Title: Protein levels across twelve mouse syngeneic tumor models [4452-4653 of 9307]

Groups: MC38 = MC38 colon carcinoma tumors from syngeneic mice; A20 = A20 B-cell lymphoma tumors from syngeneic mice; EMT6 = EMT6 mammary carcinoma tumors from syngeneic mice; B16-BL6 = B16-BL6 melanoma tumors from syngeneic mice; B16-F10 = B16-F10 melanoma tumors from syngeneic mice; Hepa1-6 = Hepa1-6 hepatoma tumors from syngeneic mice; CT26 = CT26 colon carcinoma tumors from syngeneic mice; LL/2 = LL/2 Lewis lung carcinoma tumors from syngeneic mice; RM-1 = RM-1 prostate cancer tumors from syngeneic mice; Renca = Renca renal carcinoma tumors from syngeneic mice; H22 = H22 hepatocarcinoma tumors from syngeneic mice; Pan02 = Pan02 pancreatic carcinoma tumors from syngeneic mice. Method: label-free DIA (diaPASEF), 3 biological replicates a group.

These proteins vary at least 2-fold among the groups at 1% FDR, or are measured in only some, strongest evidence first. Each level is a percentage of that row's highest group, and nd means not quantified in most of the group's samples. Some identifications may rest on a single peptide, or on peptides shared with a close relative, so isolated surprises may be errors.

gene	protein_id	description	MC38	A20	EMT6	B16-BL6	B16-F10	Hepa1-6	CT26	LL/2	RM-1	Renca	H22	Pan02
S100a14	Q9D2Q8	Protein S100-A14	8	nd	nd	nd	nd	100	14	18	6	nd	nd	7
Cox19	Q8K0C8	Cytochrome c oxidase assembly protein COX19	31	29	29	100	85	36	24	29	30	22	24	26
Tle3	Q08122	Transducin-like enhancer protein 3	54	30	86	46	32	69	38	68	93	51	66	100
Scarf2	P59222	Scavenger receptor class F member 2	nd	nd	61	85	100	14	46	63	44	nd	17	25
Spats2	Q8K1N4	Spermatogenesis-associated serine-rich protein 2	78	30	87	73	67	74	58	49	73	100	41	93
Papolg	Q6PCL9	Poly(A) polymerase gamma	42	82	26	28	32	26	23	40	45	24	100	29
Fam3a	Q9D8T0	Protein FAM3A	74	22	62	54	64	34	43	43	43	59	100	34
Cbl	P22682	E3 ubiquitin-protein ligase CBL	78	75	65	42	29	73	50	49	67	58	100	69
Ppp1r12a	Q9DBR7	Protein phosphatase 1 regulatory subunit 12A	32	34	67	47	38	100	58	45	67	55	63	60
Papln	Q9EPX2	Papilin	9	16	16	100	49	14	7	10	10	13	9	16
Adcy9	P51830	Adenylate cyclase type 9	49	24	42	28	83	95	37	65	31	100	54	68
Ndufa4	Q62425	Cytochrome c oxidase subunit NDUFA4	26	47	23	100	77	33	34	40	28	28	24	31
Sap30	O88574	Histone deacetylase complex subunit SAP30	54	100	63	42	39	58	60	46	25	36	63	43
Twnk	Q8CIW5	Twinkle mtDNA helicase	69	79	36	59	66	100	51	49	53	26	43	32
Ccdc91	Q9D8L5	Coiled-coil domain-containing protein 91	30	28	54	75	39	75	72	52	24	60	100	46
Fam241a	Q9CZL2	Uncharacterized protein FAM241A	46	44	29	38	55	51	47	39	21	38	100	24
Kdm6a	O70546	Lysine-specific demethylase 6A	38	62	60	73	84	100	70	25	86	62	33	40
Plxnb2	B2RXS4	Plexin-B2	52	57	100	71	81	43	86	48	67	69	29	80
Ldb3	Q9JKS4	LIM domain-binding protein 3	5	8	5	2	2	20	nd	3	13	4	10	100
Lmbrd2	Q8C561	G-protein coupled receptor-associated protein LMBRD2	42	24	50	100	94	33	51	26	37	72	52	29
Yipf1	Q91VU1	Protein YIPF1	42	17	27	64	100	26	13	55	33	38	40	25
Ppil4	Q9CXG3	Peptidyl-prolyl cis-trans isomerase-like 4	59	100	31	30	39	51	41	39	50	31	52	29
Eif5	P59325	Eukaryotic translation initiation factor 5	42	36	49	42	32	56	69	47	37	57	100	41
Derl2	Q8BNI4	Derlin-2	56	46	48	61	100	26	38	42	46	40	19	46
Cyp4b1	Q64462	Cytochrome P450 4B1	8	10	34	21	17	20	11	29	10	100	34	15
Fggy	A2AJL3	FGGY carbohydrate kinase domain-containing protein	35	12	20	9	nd	29	43	32	19	100	26	17
Tsr1	Q5SWD9	Pre-rRNA-processing protein TSR1 homolog	88	77	60	36	40	100	64	69	72	34	78	36
Pgk1	P09411	Phosphoglycerate kinase 1	28	30	51	89	43	41	38	42	32	42	100	31
Elovl5	Q8BHI7	Very long chain fatty acid elongase 5	23	23	38	36	83	19	32	75	35	42	42	100
Rtp4	Q9ER80	Receptor-transporting protein 4	57	12	67	36	35	29	48	21	100	63	36	87
Srpk1	O70551	SRSF protein kinase 1	80	88	47	100	96	74	53	71	66	53	88	34
Atp6v1e2	Q9D593	V-type proton ATPase subunit E 2	45	22	88	66	53	41	30	24	27	100	50	71
Bex6	Q3TZW7	Protein BEX6	53	nd	51	77	65	44	21	88	58	98	18	100
Cenpo	Q8K015	Centromere protein O	61	100	25	20	28	25	57	66	27	53	38	30
U2af2	P26369	Splicing factor U2AF 65 kDa subunit	49	100	40	38	61	43	52	60	61	32	34	43
Nup85	Q8R480	Nuclear pore complex protein Nup85	52	100	32	37	57	41	37	54	47	30	36	34
Il6st	Q00560	Interleukin-6 receptor subunit beta	53	23	53	56	88	35	65	100	55	29	39	66
Psmd5	Q8BJY1	26S proteasome non-ATPase regulatory subunit 5	63	53	100	40	33	64	92	63	51	74	76	57
Gne	Q91WG8	Bifunctional UDP-N-acetylglucosamine 2-epimerase/N-acetylmannosamine kinase	56	50	33	48	60	100	30	34	34	33	50	39
Nob1	Q8BW10	RNA-binding protein NOB1	100	83	69	39	46	85	68	56	60	42	89	34
Nmt1	O70310	Glycylpeptide N-tetradecanoyltransferase 1	82	47	67	34	32	64	49	51	74	91	100	64
Arpc5	Q9CPW4	Actin-related protein 2/3 complex subunit 5	62	44	82	44	28	66	49	54	41	56	74	100
Sp3	O70494	Transcription factor Sp3	42	77	43	45	40	96	69	62	83	49	100	33
Ces1f	Q91WU0	Carboxylesterase 1F	4	18	10	12	18	12	100	11	11	7	8	21
Icoslg	Q9JHJ8	ICOS ligand	35	100	30	38	26	12	15	29	46	41	nd	35
Glrx3	Q9CQM9	Glutaredoxin-3	61	66	49	64	42	100	29	38	50	55	61	46
Usp6nl	Q80XC3	USP6 N-terminal-like protein	35	20	37	42	67	100	33	37	36	29	59	34
Ankib1	Q6ZPS6	Ankyrin repeat and IBR domain-containing protein 1	73	35	54	91	100	39	83	70	31	44	33	57
Clgn	P52194	Calmegin	18	32	28	54	100	15	15	26	34	11	17	18
Ndufb11	O09111	NADH dehydrogenase [ubiquinone] 1 beta subcomplex subunit 11, mitochondrial	46	53	34	78	100	23	47	37	38	64	26	33
Abhd10	Q6PE15	Palmitoyl-protein thioesterase ABHD10, mitochondrial	44	45	28	72	66	40	51	43	41	100	61	26
Ttyh3	Q6P5F7	Protein tweety homolog 3	29	41	50	90	100	46	37	23	17	16	42	50
Gemin5	Q8BX17	Gem-associated protein 5	51	86	38	100	76	51	39	53	64	40	98	36
Rab21	P35282	Ras-related protein Rab-21	35	59	93	100	77	41	80	65	56	74	40	59
Syn1	O88935	Synapsin-1	8	nd	12	nd	nd	9	nd	100	39	9	4	5
Amt	Q8CFA2	Aminomethyltransferase, mitochondrial	nd	nd	nd	3	nd	39	nd	nd	nd	100	nd	9
Tango2	P54797	Transport and Golgi organization 2 homolog	38	31	46	31	24	49	37	38	24	100	34	49
Cdc123	Q8CII2	Translation initiation factor eIF2 assembly protein	25	91	55	44	43	34	38	45	41	54	100	44
Slc25a10	Q9QZD8	Mitochondrial dicarboxylate carrier	26	37	27	100	99	78	32	34	31	50	60	27
Dus1l	Q8C2P3	tRNA-dihydrouridine(16/17) synthase [NAD(P)(+)]-like	42	55	26	52	44	45	23	47	43	42	100	31
Serpinb10	Q8K1K6	Serpin B10	17	nd	5	nd	nd	5	nd	nd	nd	100	5	5
Rbm8a	Q9CWZ3	RNA-binding protein 8A	60	100	35	45	62	39	51	71	69	31	51	43
Supt16h	Q920B9	FACT complex subunit SPT16	41	100	40	35	29	48	43	37	32	34	37	38
Myo9a	Q8C170	Unconventional myosin-IXa	60	32	73	41	40	47	77	72	55	100	46	79
Ndufb9	Q9CQJ8	NADH dehydrogenase [ubiquinone] 1 beta subcomplex subunit 9	51	46	33	64	100	23	60	43	41	76	36	44
Dnajc1	Q61712	DnaJ homolog subfamily C member 1	36	28	48	74	100	45	47	40	63	48	35	53
Haghl	Q9DB32	Hydroxyacylglutathione hydrolase-like protein	47	25	44	38	31	36	27	13	60	63	27	100
Gstz1	Q9WVL0	Maleylacetoacetate isomerase	50	59	36	72	90	46	57	44	44	85	33	100
Egln1	Q91YE3	Egl nine homolog 1	63	32	100	58	61	87	48	47	39	69	50	64
Pgpep1	Q9ESW8	Pyroglutamyl-peptidase 1	51	28	58	100	42	60	30	63	41	90	34	48
Pirb	P97484	Paired immunoglobulin-like receptor B	69	31	100	20	18	33	55	78	30	57	78	68
Gpsm1	Q6IR34	G-protein-signaling modulator 1	57	44	89	69	69	41	65	61	50	30	50	100
Acvr1	P37172	Activin receptor type-1	100	16	93	54	72	43	43	45	71	29	33	100
Stoml2	Q99JB2	Stomatin-like protein 2, mitochondrial	76	87	31	52	100	51	83	64	58	54	93	29
Paxip1	Q6NZQ4	PAX-interacting protein 1	24	100	75	67	81	78	61	74	78	65	68	51
Mrps23	Q8VE22	Small ribosomal subunit protein mS23	70	79	31	70	100	61	69	67	64	75	44	36
Tpt1	P63028	Translationally-controlled tumor protein	58	39	69	26	27	51	45	42	70	100	79	69
Fars2	Q99M01	Phenylalanine--tRNA ligase, mitochondrial	36	100	23	47	60	84	61	38	49	41	68	54
Acot7	Q91V12	Cytosolic acyl coenzyme A thioester hydrolase	70	32	51	75	47	84	67	77	68	94	100	48
Anp32a	O35381	Acidic leucine-rich nuclear phosphoprotein 32 family member A	56	100	57	44	36	74	46	99	88	34	26	81
Gadd45gip1	Q9CR59	Large ribosomal subunit protein mL64	56	63	29	77	100	35	54	59	55	54	29	34
Trmt10a	Q8C1Z8	tRNA methyltransferase 10 homolog A	48	80	26	55	37	78	94	75	100	52	66	44
Scyl1	Q9EQC5	N-terminal kinase-like protein	50	40	59	88	61	39	48	100	54	33	43	67
Ikbke	Q9R0T8	Inhibitor of nuclear factor kappa-B kinase subunit epsilon	76	23	47	37	30	100	71	56	30	62	68	55
Rfx3	P48381	Transcription factor RFX3	36	100	26	95	73	36	26	46	39	18	nd	42
Tmem41a	Q9D8U2	Transmembrane protein 41A	93	99	37	54	58	26	29	100	47	70	32	35
Bnc2	Q8BMQ3	Zinc finger protein basonuclin-2	26	nd	55	31	100	nd	31	nd	nd	nd	9	12
Atp10a	O54827	Phospholipid-transporting ATPase VA	13	nd	nd	nd	nd	42	100	43	36	nd	nd	32
Actr2	P61161	Actin-related protein 2	64	75	86	48	34	92	58	56	55	59	84	100
Akt1	P31750	RAC-alpha serine/threonine-protein kinase	47	32	69	77	73	55	48	53	55	41	35	100
Bclaf1	Q8K019	Bcl-2-associated transcription factor 1	27	60	35	63	100	33	47	40	90	39	46	27
Agpat2	Q8K3K7	1-acyl-sn-glycerol-3-phosphate acyltransferase beta	33	24	83	68	82	62	84	77	68	85	100	60
Rrm1	P07742	Ribonucleoside-diphosphate reductase large subunit	38	100	45	43	39	44	25	27	32	33	44	29
Txnrd2	Q9JLT4	Thioredoxin reductase 2, mitochondrial	25	58	46	45	52	44	65	79	51	100	41	44
Tmod4	Q9JLH8	Tropomodulin-4	nd	nd	nd	100	37	5	nd	nd	nd	nd	3	7
Prkci	Q62074	Protein kinase C iota type	42	48	68	82	50	100	39	58	35	79	75	45
Adissp	Q9D1K7	Adipose-secreted signaling protein	62	45	56	42	35	62	62	94	96	73	100	63
Ano6	Q6P9J9	Anoctamin-6	39	28	61	75	58	84	59	33	58	100	88	69
Irf2bp2	E9Q1P8	Interferon regulatory factor 2-binding protein 2	32	27	48	28	25	100	38	44	34	43	26	63
Slc66a1	Q8C4N4	Lysosomal amino acid transporter 1 homolog	37	100	25	52	56	27	14	22	9	35	27	25
Snapc3	Q9D2C9	snRNA-activating protein complex subunit 3	40	79	27	9	29	42	59	39	23	100	82	37
Atic	Q9CWJ9	Bifunctional purine biosynthesis protein ATIC	100	87	87	45	32	94	58	92	62	47	55	60
Arpc1b	Q9WV32	Actin-related protein 2/3 complex subunit 1B	50	55	88	45	30	100	62	58	61	64	85	98
Trit1	Q80UN9	tRNA dimethylallyltransferase	60	93	55	34	30	100	55	49	57	46	76	39
Bbs2	Q9CWF6	BBSome complex member BBS2	32	38	55	60	85	16	64	100	52	68	49	97
Abca8b	Q8K440	ABC-type organic anion transporter ABCA8B	12	nd	27	29	29	86	nd	nd	13	100	nd	23
Plk1	Q07832	Serine/threonine-protein kinase PLK1	68	100	43	61	61	37	43	55	48	28	66	25
Taf1a	P97357	TATA box-binding protein-associated factor RNA polymerase I subunit A	47	100	28	30	34	32	38	84	28	16	35	23
Isg20l2	Q3U1G5	Interferon-stimulated 20 kDa exonuclease-like 2	34	83	42	35	54	31	43	62	100	29	30	31
Dusp23	Q6NT99	Dual specificity protein phosphatase 23	38	15	16	19	17	52	15	80	48	10	21	100
U2af1	Q9D883	Splicing factor U2AF 35 kDa subunit	66	100	42	44	67	34	44	59	63	30	30	44
Osbp	Q3B7Z2	Oxysterol-binding protein 1	92	86	67	48	37	100	66	72	59	50	69	94
Vamp7	P70280	Vesicle-associated membrane protein 7	98	36	42	67	100	38	61	82	35	50	36	40
Crkl	P47941	Crk-like protein	66	80	66	45	30	86	66	67	74	100	46	69
Mapk8ip3	Q9ESN9	C-Jun-amino-terminal kinase-interacting protein 3	35	40	98	41	25	100	76	27	38	40	40	30
Afg1l	Q3V384	AFG1-like ATPase	33	22	35	42	65	82	68	76	49	100	38	43
Spc24	Q9D083	Kinetochore protein Spc24	48	84	57	62	56	24	100	80	52	54	98	41
Ube2g2	P60605	Ubiquitin-conjugating enzyme E2 G2	45	27	44	78	100	36	48	61	40	43	39	38
Oas2	E9Q9A9	2'-5'-oligoadenylate synthase 2	39	10	99	47	40	15	100	77	42	45	92	50
Vps9d1	Q8C190	VPS9 domain-containing protein 1	73	33	57	58	91	21	35	100	29	22	nd	43
Gng10	Q9CXP8	Guanine nucleotide-binding protein G(I)/G(S)/G(O) subunit gamma-10	63	38	83	59	100	26	65	50	54	24	59	81
Ak2	Q9WTP6	Adenylate kinase 2, mitochondrial	43	100	49	67	63	28	44	51	81	41	61	38
Rrp36	Q3UFY0	Ribosomal RNA processing protein 36 homolog	86	96	37	44	60	36	41	100	68	29	43	26
Ipo5	Q8BKC5	Importin-5	34	63	57	44	37	33	56	41	42	51	100	46
Nup54	Q8BTS4	Nuclear pore complex protein Nup54	50	100	33	34	52	45	41	52	48	30	37	35
Dph5	Q9CWQ0	Diphthine methyl ester synthase	53	78	88	35	29	66	94	66	100	62	91	38
Prkaca	P05132	cAMP-dependent protein kinase catalytic subunit alpha	55	48	69	36	37	43	69	54	53	100	42	69
Slc19a1	P41438	Reduced folate transporter	48	68	34	66	74	22	46	47	37	36	100	19
Csnk1e	Q9JMK2	Casein kinase I isoform epsilon	23	45	41	78	100	31	45	28	65	66	81	46
Cnnm4	Q69ZF7	Metal transporter CNNM4	34	31	51	68	100	24	57	45	45	40	30	43
Ndufa13	Q9ERS2	NADH dehydrogenase [ubiquinone] 1 alpha subcomplex subunit 13	48	43	32	62	100	27	50	32	30	54	23	37
Rabgef1	Q9JM13	Rab5 GDP/GTP exchange factor	57	35	48	83	47	100	35	37	52	49	55	58
Stat5b	P42232	Signal transducer and activator of transcription 5B	81	100	58	93	51	78	40	53	54	96	35	94
Dnajc9	Q91WN1	DnaJ homolog subfamily C member 9	45	100	44	45	28	57	51	29	29	68	81	37
Sdhaf2	Q8C6I2	Succinate dehydrogenase assembly factor 2, mitochondrial	25	100	27	62	53	71	26	38	29	34	50	32
Anp32b	Q9EST5	Acidic leucine-rich nuclear phosphoprotein 32 family member B	69	100	32	39	41	55	58	61	58	27	62	47
Klra4	Q60651	Killer cell lectin-like receptor 4	100	nd	nd	nd	nd	nd	nd	13	48	nd	nd	19
Arhgap31	A6X8Z5	Rho GTPase-activating protein 31	46	27	100	90	73	46	69	56	74	34	54	39
Afg3l1	Q920A7	Mitochondrial inner membrane m-AAA protease component AFG3L1	33	80	56	81	100	79	53	85	51	45	100	33
Ccl8	Q9Z121	C-C motif chemokine 8	28	21	47	18	16	29	28	29	17	42	100	28
Znf131	Q8K3J5	Zinc finger protein 131	53	100	36	49	59	40	74	50	40	23	30	37
Ubr4	A2AN08	E3 ubiquitin-protein ligase UBR4	52	33	77	76	49	87	63	70	49	97	100	59
Ppp1r12b	Q8BG95	Protein phosphatase 1 regulatory subunit 12B	19	24	58	40	21	100	49	36	33	27	27	67
Stim2	P83093	Stromal interaction molecule 2	48	32	45	62	62	41	100	49	94	31	35	52
Tprg1l	Q9DBS2	Tumor protein p63-regulated gene 1-like protein	40	30	33	35	48	32	47	100	51	43	25	56
Gsk3b	Q9WV60	Glycogen synthase kinase-3 beta	55	40	68	86	69	72	42	45	60	100	53	78
Tp53bp2	Q8CG79	Apoptosis-stimulating of p53 protein 2	53	22	54	71	63	76	53	62	82	41	100	64
Ptbp3	Q8BHD7	Polypyrimidine tract-binding protein 3	70	80	45	31	44	100	44	58	75	60	68	54
Slc35f2	Q7TML3	Solute carrier family 35 member F2	nd	100	nd	nd	nd	50	nd	38	63	nd	nd	10
Pus3	Q9JI38	tRNA pseudouridine(38/39) synthase	50	100	28	41	47	36	33	41	42	27	65	25
Mthfd1	Q922D8	C-1-tetrahydrofolate synthase, cytoplasmic	33	100	44	50	37	39	57	90	45	73	39	51
Pak2	Q8CIN4	Serine/threonine-protein kinase PAK 2	94	100	82	47	30	98	61	75	80	91	74	84
Wnt10a	P70701	Protein Wnt-10a	nd	nd	30	nd	nd	nd	100	nd	nd	4	nd	43
Rhbdf2	Q80WQ6	Inactive rhomboid protein 2	38	32	74	22	25	37	48	60	100	55	41	45
Bcl10	Q9Z0H7	B-cell lymphoma/leukemia 10	78	100	76	32	29	81	78	76	95	56	73	54
B9d2	Q3UK10	B9 domain-containing protein 2	35	82	30	75	100	16	68	37	32	41	21	57
Tpm1	P58771	Tropomyosin alpha-1 chain	18	9	100	23	32	25	34	29	36	22	64	89
Mup18/Mup6/Mup11	A2BIM8	Major urinary protein 18	14	16	44	29	20	30	21	30	44	13	100	30
Map4k2	Q61161	Mitogen-activated protein kinase kinase kinase kinase 2	66	90	56	23	27	66	39	49	18	100	44	52
Itpkc	Q7TS72	Inositol-trisphosphate 3-kinase C	33	40	39	27	26	100	45	42	78	48	66	49
Kti12	Q9D1R2	Protein KTI12 homolog	91	100	44	36	48	97	44	71	79	58	91	46
Havcr2	Q8VIM0	Hepatitis A virus cellular receptor 2 homolog	68	21	48	53	nd	20	37	22	49	16	19	100
Alkbh6	Q8K2U2	Probable RNA/DNA demethylase ALKBH6	25	69	51	100	87	23	52	35	40	36	34	78
Xrcc1	Q60596	DNA repair protein XRCC1	46	100	28	48	53	52	39	44	61	41	40	35
Hadh	Q61425	Hydroxyacyl-coenzyme A dehydrogenase, mitochondrial	39	38	53	27	28	52	50	53	22	62	100	39
Hibadh	Q99L13	3-hydroxyisobutyrate dehydrogenase, mitochondrial	23	51	32	100	75	44	56	74	47	51	57	32
Ldhd	Q7TNG8	Probable D-lactate dehydrogenase, mitochondrial	nd	15	41	21	18	100	13	7	12	71	22	70
Sirt4	Q8R216	NAD-dependent protein lipoamidase sirtuin-4, mitochondrial	76	60	36	44	54	34	100	47	46	74	22	55
Dhrs11	Q3U0B3	Dehydrogenase/reductase SDR family member 11	20	23	39	64	51	41	26	26	23	100	27	36
Ppif	Q99KR7	Peptidyl-prolyl cis-trans isomerase F, mitochondrial	57	68	42	100	82	44	60	55	48	88	61	27
Cpa3	P15089	Mast cell carboxypeptidase A	12	nd	30	nd	nd	100	61	nd	nd	nd	45	56
Usp47	Q8BY87	Ubiquitin carboxyl-terminal hydrolase 47	70	34	100	72	50	70	67	57	65	43	72	99
Cdk17	Q8K0D0	Cyclin-dependent kinase 17	68	57	69	100	72	98	49	32	67	34	37	52
Safb2	Q80YR5	Scaffold attachment factor B2	33	60	29	67	100	37	42	54	70	40	27	34
Hdac4	Q6NZM9	Histone deacetylase 4	61	22	72	53	47	89	64	100	71	51	51	86
Josd2	Q9CR30	Josephin-2	51	39	36	88	100	31	41	23	23	30	21	34
Acot4	Q8BWN8	Peroxisomal succinyl-coenzyme A thioesterase	nd	24	20	9	nd	4	18	32	nd	100	8	32
Kremen1	Q99N43	Kremen protein 1	47	56	49	37	31	15	35	90	65	14	nd	100
Cdv3	Q4VAA2	Protein CDV3	49	73	59	77	55	19	32	100	54	37	35	23
Scnm1	Q8K136	Sodium channel modifier 1	35	35	nd	35	31	53	14	43	100	8	35	38
Gpr89	Q8BS95	Golgi pH regulator	28	51	37	71	100	52	66	78	68	67	31	53
Mcfd2	Q8K5B2	Multiple coagulation factor deficiency protein 2 homolog	41	18	64	36	49	25	58	50	100	67	32	41
Plxdc2	Q9DC11	Plexin domain-containing protein 2	37	24	35	21	25	74	35	48	22	100	65	93
Sufu	Q9Z0P7	Suppressor of fused homolog	85	45	60	49	64	38	48	100	80	26	39	58
Hgs	Q99LI8	Hepatocyte growth factor-regulated tyrosine kinase substrate	83	36	57	79	55	94	70	63	84	88	99	100
Pde5a	Q8CG03	cGMP-specific 3',5'-cyclic phosphodiesterase	13	12	55	23	38	19	14	17	16	14	100	16
Rcc1	Q8VE37	Regulator of chromosome condensation	96	77	80	35	38	79	46	75	52	37	100	56
Ncaph2	Q8BSP2	Condensin-2 complex subunit H2	45	69	33	55	54	25	100	57	42	45	50	36
Fam219b	Q14DQ1	Protein FAM219B	58	36	33	65	100	15	64	67	99	40	45	23
Nup160	Q9Z0W3	Nuclear pore complex protein Nup160	53	100	31	38	55	41	37	51	48	30	34	32
Thoc6	Q5U4D9	THO complex subunit 6 homolog	83	100	41	57	72	35	63	61	74	39	33	50
Znf516	Q7TSH3	Zinc finger protein 516	45	45	57	58	65	54	29	44	100	40	31	48
Arel1	Q8CHG5	Apoptosis-resistant E3 ubiquitin protein ligase 1	33	81	49	41	85	27	40	79	52	47	25	100
Ndst1	Q3UHN9	Bifunctional heparan sulfate N-deacetylase/N-sulfotransferase 1	55	31	43	55	100	29	37	40	64	34	32	28
Lpin2	Q99PI5	Phosphatidate phosphatase LPIN2	28	39	41	49	22	34	27	25	40	74	100	38
Pcgf2	P23798	Polycomb group RING finger protein 2	32	23	38	72	75	100	27	48	63	72	36	49
Taco1	Q8K0Z7	Translational activator of cytochrome c oxidase 1	76	35	26	100	80	58	37	70	53	69	52	44
Nup93	Q8BJ71	Nuclear pore complex protein Nup93	58	100	38	40	64	39	41	52	48	34	42	35
Iigp1	Q9QZ85	Interferon-inducible GTPase 1	98	31	42	14	11	54	56	58	25	23	38	100
Rabac1	Q9Z0S9	Prenylated Rab acceptor protein 1	56	33	41	91	100	56	43	35	31	47	43	37
Rrp15	Q9CYX7	RRP15-like protein	56	100	37	61	65	28	42	69	82	37	51	21
Fubp1	Q91WJ8	Far upstream element-binding protein 1	32	100	60	72	54	100	82	42	87	45	68	57